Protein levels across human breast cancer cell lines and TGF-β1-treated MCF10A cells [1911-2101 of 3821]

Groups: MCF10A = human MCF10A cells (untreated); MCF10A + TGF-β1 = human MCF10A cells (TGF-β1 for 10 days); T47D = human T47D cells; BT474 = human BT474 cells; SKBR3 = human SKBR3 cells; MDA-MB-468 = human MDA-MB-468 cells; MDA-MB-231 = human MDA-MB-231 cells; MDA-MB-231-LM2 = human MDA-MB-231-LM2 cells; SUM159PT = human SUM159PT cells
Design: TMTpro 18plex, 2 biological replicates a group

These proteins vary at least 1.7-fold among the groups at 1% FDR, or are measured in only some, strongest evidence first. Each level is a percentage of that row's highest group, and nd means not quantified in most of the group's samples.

gene name,protein name,MCF10A,MCF10A + TGF-β1,T47D,BT474,SKBR3,MDA-MB-468,MDA-MB-231,MDA-MB-231-LM2,SUM159PT
CNPY3,Protein canopy homolog 3,47,59,64,58,39,70,66,89,100
LPP,Lipoma-preferred partner,62,96,44,80,86,50,58,62,100
CENPQ,Centromere protein Q,42,35,40,50,38,68,85,100,52
DIAPH2,Protein diaphanous homolog 2,72,85,52,44,45,63,64,100,68
GTF2F1,General transcription factor IIF subunit 1,56,45,45,41,44,47,100,70,80
S100A13,Protein S100-A13,69,100,50,58,58,69,42,52,59
CERS5,Ceramide synthase 5,57,97,100,40,60,46,53,86,88
PRCP,Lysosomal Pro-X carboxypeptidase,46,57,100,58,82,54,47,36,83
PGS1,"CDP-diacylglycerol--glycerol-3-phosphate 3-phosphatidyltransferase, mitochondrial",45,48,100,37,51,78,45,46,51
BSDC1,BSD domain-containing protein 1,41,62,51,100,44,72,42,42,56
RBM6,RNA-binding protein 6,69,60,44,60,49,65,99,100,60
EHBP1L1,EH domain-binding protein 1-like protein 1,72,90,60,43,58,84,81,73,100
SAAL1,Protein SAAL1,62,51,50,49,62,44,95,100,58
GCC1,GRIP and coiled-coil domain-containing protein 1,44,66,100,82,83,59,49,51,58
ACTN4,Alpha-actinin-4,70,80,42,69,62,86,100,77,89
SRM,Spermidine synthase,97,100,59,50,82,44,69,67,71
IQGAP1,Ras GTPase-activating-like protein IQGAP1,64,94,44,48,64,55,51,100,70
LNPEP,Leucyl-cystinyl aminopeptidase,44,43,100,46,59,53,56,63,50
LSS,Lanosterol synthase,68,84,78,100,64,83,44,48,80
MTMR14,"Phosphatidylinositol-3,5-bisphosphate 3-phosphatase MTMR14",55,63,81,62,58,41,51,100,44
GMPPA,Mannose-1-phosphate guanylyltransferase regulatory subunit alpha,50,100,53,85,74,58,44,51,66
SIPA1L1,Signal-induced proliferation-associated 1-like protein 1,66,100,48,43,53,42,50,63,52
PEX1,Peroxisomal ATPase PEX1,59,47,91,100,100,68,47,46,55
THOC3,THO complex subunit 3,100,71,57,75,46,57,70,67,43
LPGAT1,Acyl-CoA:lysophosphatidylglycerol acyltransferase 1,72,100,40,52,63,56,42,52,70
SDAD1,Protein SDA1 homolog,69,50,61,60,65,39,100,84,46
GALNT10,Polypeptide N-acetylgalactosaminyltransferase 10,37,100,52,68,76,57,59,46,47
ARVCF,Splicing regulator ARVCF,50,44,57,100,49,87,42,45,47
GNA15,Guanine nucleotide-binding protein subunit alpha-15,100,75,61,51,87,41,46,68,60
HEBP2,Heme-binding protein 2,68,74,65,64,100,77,43,53,47
MAPKAPK3,MAP kinase-activated protein kinase 3,63,51,44,40,60,72,72,100,52
NBEA,Neurobeachin,38,42,55,77,45,52,51,44,100
PNO1,RNA-binding protein PNO1,89,73,46,44,73,69,100,63,63
ARHGEF40,Rho guanine nucleotide exchange factor 40,45,100,48,59,44,46,61,62,81
DNAJA4,DnaJ homolog subfamily A member 4,47,42,48,100,41,47,63,51,42
NDC80,Kinetochore protein NDC80 homolog,50,51,51,55,46,85,100,94,46
DDX55,ATP-dependent RNA helicase DDX55,47,39,87,46,56,44,100,74,42
RFX1,MHC class II regulatory factor RFX1,43,48,44,100,46,56,59,55,52
GLTP,Glycolipid transfer protein,37,55,52,47,100,53,68,80,50
TOR1AIP1,Torsin-1A-interacting protein 1,76,100,63,41,66,63,66,67,73
DDB2,DNA damage-binding protein 2,71,61,100,61,47,59,43,47,64
SEC22B,Vesicle-trafficking protein SEC22b,43,95,62,100,80,84,73,71,96
SNF8,Vacuolar-sorting protein SNF8,43,53,47,100,45,43,54,55,48
WBP2,WW domain-binding protein 2,42,48,100,43,67,95,64,64,58
LRRC1,Leucine-rich repeat-containing protein 1,60,49,74,79,80,100,45,45,48
CPNE1,Copine-1,87,100,68,49,62,45,93,93,54
CEP131,Centrosomal protein of 131 kDa,49,54,61,42,63,100,55,60,50
NCAPD2,Condensin complex subunit 1,69,54,60,44,52,77,97,100,61
NCAPD3,Condensin-2 complex subunit D3,57,44,75,62,70,95,80,100,58
RFC4,Replication factor C subunit 4,51,45,84,58,53,57,100,89,66
DNAJB1,DnaJ homolog subfamily B member 1,65,55,43,69,85,76,100,66,51
ARL2BP,ADP-ribosylation factor-like protein 2-binding protein,100,96,39,49,44,52,75,57,73
SYNJ2BP,Synaptojanin-2-binding protein,58,56,100,80,60,50,43,49,65
TCAF2,TRPM8 channel-associated factor 2,43,59,72,100,77,47,44,53,70
NOP14,Nucleolar protein 14,100,55,53,43,65,53,82,66,62
PPP3CA,Protein phosphatase 3 catalytic subunit alpha,65,77,64,100,41,75,73,71,69
IMPACT,Protein IMPACT,69,70,100,82,43,46,44,38,75
RIN1,Ras and Rab interactor 1,95,69,44,41,43,54,83,100,88
DIABLO,Diablo IAP-binding mitochondrial protein,48,52,100,77,41,47,63,55,57
POLE3,DNA polymerase epsilon subunit 3,68,45,67,48,40,58,100,92,72
ISYNA1,Inositol-3-phosphate synthase 1,36,37,85,37,48,100,45,50,41
MFN1,Mitofusin-1,55,75,98,100,66,45,51,52,60
SSH1,Protein phosphatase Slingshot homolog 1,61,75,44,40,36,38,52,59,100
SH3GL1,Endophilin-A2,58,67,48,45,57,54,61,100,100
DNAJA1,DnaJ homolog subfamily A member 1,63,58,43,68,62,74,100,89,59
MCUB,"Calcium uniporter regulatory subunit MCUb, mitochondrial",47,45,39,65,100,57,47,63,46
DPM1,Dolichol-phosphate mannosyltransferase subunit 1,57,69,100,74,58,58,42,54,72
ARFGAP3,ADP-ribosylation factor GTPase-activating protein 3,53,100,45,74,59,59,54,52,95
SARS1,"Serine--tRNA ligase, cytoplasmic",54,60,44,44,53,73,68,100,50
HELLS,Lymphoid-specific helicase,58,45,83,53,51,63,100,94,59
HSPA1B,Heat shock 70 kDa protein 1B,76,71,71,93,86,100,64,43,57
UBL5,Ubiquitin-like protein 5,45,60,53,49,37,100,68,63,48
PKP4,Plakophilin-4,65,43,88,57,69,100,48,57,60
RIOK2,Serine/threonine-protein kinase RIO2,76,84,64,41,63,99,100,80,67
DLD,"Dihydrolipoyl dehydrogenase, mitochondrial",68,58,70,100,96,52,50,46,46
FANCI,Fanconi anemia group I protein,70,44,100,70,98,68,54,77,72
FAHD1,"Oxaloacetate tautomerase FAHD1, mitochondrial",58,60,100,74,75,36,47,45,65
PATJ,InaD-like protein,76,59,100,89,91,95,46,51,55
RAP2B,Ras-related protein Rap-2b,53,53,43,46,46,51,78,97,100
BCAS3,BCAS3 microtubule associated cell migration factor,48,65,100,92,45,46,54,58,63
PPIF,"Peptidyl-prolyl cis-trans isomerase F, mitochondrial",59,41,93,57,100,47,41,43,52
TAP1,Antigen peptide transporter 1,54,60,69,45,63,86,51,46,100
RABGAP1,Rab GTPase-activating protein 1,44,48,68,100,53,55,45,51,51
NDUFAB1,"Acyl carrier protein, mitochondrial",78,54,81,60,100,45,37,39,59
SLC25A24,Mitochondrial adenyl nucleotide antiporter SLC25A24,57,92,45,84,54,60,91,100,57
DHRS1,Dehydrogenase/reductase SDR family member 1,69,66,51,96,100,85,55,45,65
CDR2L,Cerebellar degeneration-related protein 2-like,55,83,79,68,100,90,39,40,61
GFPT1,Glutamine--fructose-6-phosphate aminotransferase [isomerizing] 1,51,100,45,89,85,59,70,59,56
TOR1A,Torsin-1A,53,72,99,87,41,66,66,73,100
HMGN2,Non-histone chromosomal protein HMG-17,43,42,53,70,39,100,66,57,71
UBE4A,Ubiquitin conjugation factor E4 A,44,49,100,63,58,87,54,61,53
ITPR3,"Inositol 1,4,5-trisphosphate-gated calcium channel ITPR3",73,100,43,59,64,50,55,57,68
EMC8,ER membrane protein complex subunit 8,80,73,100,67,32,73,87,57,55
DENND1A,DENN domain-containing protein 1A,47,42,45,100,39,41,42,48,46
IDH3G,"Isocitrate dehydrogenase [NAD] subunit gamma, mitochondrial",60,60,55,68,100,65,41,55,64
HADHA,"Trifunctional enzyme subunit alpha, mitochondrial",82,78,51,100,86,63,52,45,65
ASAP3,"Arf-GAP with SH3 domain, ANK repeat and PH domain-containing protein 3",67,65,65,49,100,57,44,40,93
PARP9,Protein mono-ADP-ribosyltransferase PARP9,73,70,72,78,39,100,47,53,98
MSH6,DNA mismatch repair protein Msh6,61,45,62,70,63,98,100,65,46
CHTF18,Chromosome transmission fidelity protein 18 homolog,48,44,65,60,100,51,85,71,58
SLC12A9,Solute carrier family 12 member 9,58,61,61,45,100,65,44,49,69
TCIRG1,V-type proton ATPase 116 kDa subunit a 3,53,95,51,44,59,50,56,70,100
MSTO1,Protein misato homolog 1,77,87,76,43,100,61,67,60,58
TRAF6,TNF receptor-associated factor 6,43,55,66,60,55,100,63,57,46
SQSTM1,Sequestosome-1,51,100,37,68,70,91,54,75,75
FAM3C,Protein FAM3C,60,72,47,49,100,44,51,57,74
MRPS11,Small ribosomal subunit protein uS11m,90,53,66,78,100,45,43,52,52
STX5,Syntaxin-5,41,70,83,100,76,61,75,81,62
ATOX1,Copper transport protein ATOX1,79,100,55,38,89,35,65,84,57
BCL2L13,Bcl-2-like protein 13,85,88,58,100,55,56,46,53,87
RNMT,mRNA cap guanine-N(7) methyltransferase,48,53,63,96,55,100,67,46,50
CHKA,Choline kinase alpha,46,52,61,89,89,100,82,89,50
NAXD,ATP-dependent (S)-NAD(P)H-hydrate dehydratase,41,43,83,90,100,92,42,43,48
POP1,Ribonucleases P/MRP protein subunit POP1,100,69,46,51,52,44,52,55,52
POFUT1,GDP-fucose protein O-fucosyltransferase 1,82,89,83,55,46,53,100,93,92
GPATCH4,G patch domain-containing protein 4,74,45,56,50,100,59,78,59,45
DPAGT1,UDP-N-acetylglucosamine--dolichyl-phosphate N-acetylglucosaminephosphotransferase,36,49,100,48,60,66,42,35,43
EIF2AK2,"Interferon-induced, double-stranded RNA-activated protein kinase",83,78,43,67,66,100,92,70,75
EAF1,ELL-associated factor 1,41,42,73,47,52,50,100,76,56
SWAP70,Switch-associated protein 70,45,67,50,65,100,74,89,90,85
ZMYND11,Zinc finger MYND domain-containing protein 11,54,41,52,44,100,54,70,64,56
TTC38,Tetratricopeptide repeat protein 38,65,52,40,58,57,56,100,93,51
CENPF,Centromere protein F,56,46,74,47,59,72,84,100,46
STAU1,Double-stranded RNA-binding protein Staufen homolog 1,63,60,63,100,53,52,51,47,43
RBIS,Ribosomal biogenesis factor,58,59,56,40,46,69,100,80,50
KATNA1,Katanin p60 ATPase-containing subunit A1,57,37,35,49,59,51,100,60,39
ADSL,Adenylosuccinate lyase,80,69,58,45,49,65,100,91,69
CBX1,Chromobox protein homolog 1,53,53,91,69,44,53,90,100,67
ATP6AP2,Renin receptor,50,64,70,44,47,100,50,59,57
DUSP23,Dual specificity protein phosphatase 23,81,100,61,42,68,82,63,62,53
PAK4,Serine/threonine-protein kinase PAK 4,49,62,74,100,89,80,64,52,45
TTC39B,Tetratricopeptide repeat protein 39B,86,62,100,42,74,76,48,50,47
FEN1,Flap endonuclease 1,50,46,91,58,62,83,94,100,62
COIL,Coilin,56,44,100,60,44,59,72,66,56
GAPDH,Glyceraldehyde-3-phosphate dehydrogenase,71,74,43,63,100,74,63,81,86
MOCS2,Molybdopterin synthase sulfur carrier subunit,60,58,97,44,54,45,93,100,78
GRPEL1,"GrpE protein homolog 1, mitochondrial",100,79,60,44,55,55,72,51,48
BYSL,Bystin,92,82,56,44,79,75,100,76,73
NOPCHAP1,NOP protein chaperone 1,69,41,77,46,68,94,100,64,46
RAB14,Ras-related protein Rab-14,46,53,66,100,53,44,48,52,51
ATP1A1,Sodium/potassium-transporting ATPase subunit alpha-1,83,68,46,48,100,98,66,62,59
SUZ12,Polycomb protein SUZ12,54,44,65,58,45,61,100,71,59
DEK,Protein DEK,69,49,56,45,64,83,100,89,60
ATAD1,Outer mitochondrial transmembrane helix translocase,63,63,100,67,42,65,53,64,60
PRPS1,Ribose-phosphate pyrophosphokinase 1,62,56,100,47,91,59,97,98,57
CMPK1,UMP-CMP kinase,83,100,46,92,73,82,61,47,68
GNPNAT1,Glucosamine 6-phosphate N-acetyltransferase,53,90,100,64,71,69,56,49,45
HEXIM1,Protein HEXIM1,57,48,77,43,49,79,100,92,71
THNSL1,Threonine synthase-like 1,69,55,66,100,67,48,73,62,44
ARMT1,Damage-control phosphatase ARMT1,56,57,83,100,51,52,52,45,47
BAG6,Large proline-rich protein BAG6,44,44,71,57,55,100,55,60,52
BCL2L1,Bcl-2-like protein 1,48,63,78,62,43,52,79,100,47
TUBB1,Tubulin beta-1 chain,64,100,38,35,39,46,71,77,64
LMNB2,Lamin-B2,61,60,45,60,54,54,75,100,91
WASF1,Actin-binding protein WASF1,80,85,61,40,52,85,100,88,81
RABL6,Rab-like protein 6,65,62,87,100,64,70,44,51,59
HAX1,HCLS1-associated protein X-1,62,47,49,100,59,58,48,53,43
SMG5,Nonsense-mediated mRNA decay factor SMG5,66,74,83,92,61,100,84,91,45
ROCK2,Rho-associated protein kinase 2,45,56,50,62,76,68,100,82,83
IER3IP1,Immediate early response 3-interacting protein 1,53,100,68,42,37,62,57,49,70
GMPR2,GMP reductase 2,86,95,99,98,86,41,100,82,59
MTDH,Protein LYRIC,75,100,62,48,80,46,64,63,95
POLD4,DNA polymerase delta subunit 4,56,65,47,54,44,57,67,73,100
PYCR3,Pyrroline-5-carboxylate reductase 3,48,60,100,58,54,38,55,54,46
ARAP3,"Arf-GAP with Rho-GAP domain, ANK repeat and PH domain-containing protein 3",100,100,51,43,51,49,66,55,72
PPP3CC,Serine/threonine-protein phosphatase 2B catalytic subunit gamma isoform,83,100,39,44,54,50,62,51,61
HAUS4,HAUS augmin-like complex subunit 4,68,61,63,45,48,67,100,96,65
VPS41,Vacuolar protein sorting-associated protein 41 homolog,46,76,100,73,65,42,45,46,60
RALA,Ras-related protein Ral-A,35,61,69,44,86,100,26,38,47
SSBP1,"Single-stranded DNA-binding protein, mitochondrial",100,76,85,86,58,45,53,41,66
DHX29,ATP-dependent RNA helicase DHX29,46,49,87,67,60,57,85,81,100
AP2B1,AP-2 complex subunit beta,66,81,81,78,51,45,100,74,93
GEMIN5,Gem-associated protein 5,100,60,65,43,58,65,74,64,56
ADCY3,Adenylate cyclase type 3,100,70,54,43,55,91,63,56,100
ITPRID2,Protein ITPRID2,73,86,47,47,53,51,70,82,100
H2AC20,Histone H2A type 2-C,55,40,68,56,91,60,100,83,66
NARS1,"Asparagine--tRNA ligase, cytoplasmic",77,69,67,100,75,70,72,43,64
SDHB,"Succinate dehydrogenase [ubiquinone] iron-sulfur subunit, mitochondrial",79,57,50,52,100,63,45,47,55
LYRM2,LYR motif-containing protein 2,53,53,60,47,35,100,44,49,60
KIF22,Kinesin-like protein KIF22,60,46,70,66,100,93,93,87,56
ERBIN,Erbin,57,59,52,57,51,44,95,100,76
RNASEH2B,Ribonuclease H2 subunit B,56,44,48,59,50,68,100,78,57
SSH3,Protein phosphatase Slingshot homolog 3,58,59,100,96,72,63,46,50,50
PDCL3,Phosducin-like protein 3,61,58,45,61,58,75,100,46,47
P4HB,Protein disulfide-isomerase,48,100,86,75,91,52,49,48,88
MAP1S,Microtubule-associated protein 1S,49,75,46,49,56,81,100,84,57
DPP7,Dipeptidyl peptidase 2,54,54,67,100,97,59,47,50,86
IRF2BPL,Probable E3 ubiquitin-protein ligase IRF2BPL,40,42,58,64,62,46,52,70,100
NDUFB10,NADH dehydrogenase [ubiquinone] 1 beta subcomplex subunit 10,64,59,100,62,92,47,43,48,60
FBXO6,F-box only protein 6,73,79,91,100,63,58,37,48,45
KCTD10,BTB/POZ domain-containing adapter for CUL3-mediated RhoA degradation protein 3,64,76,77,44,53,57,100,72,67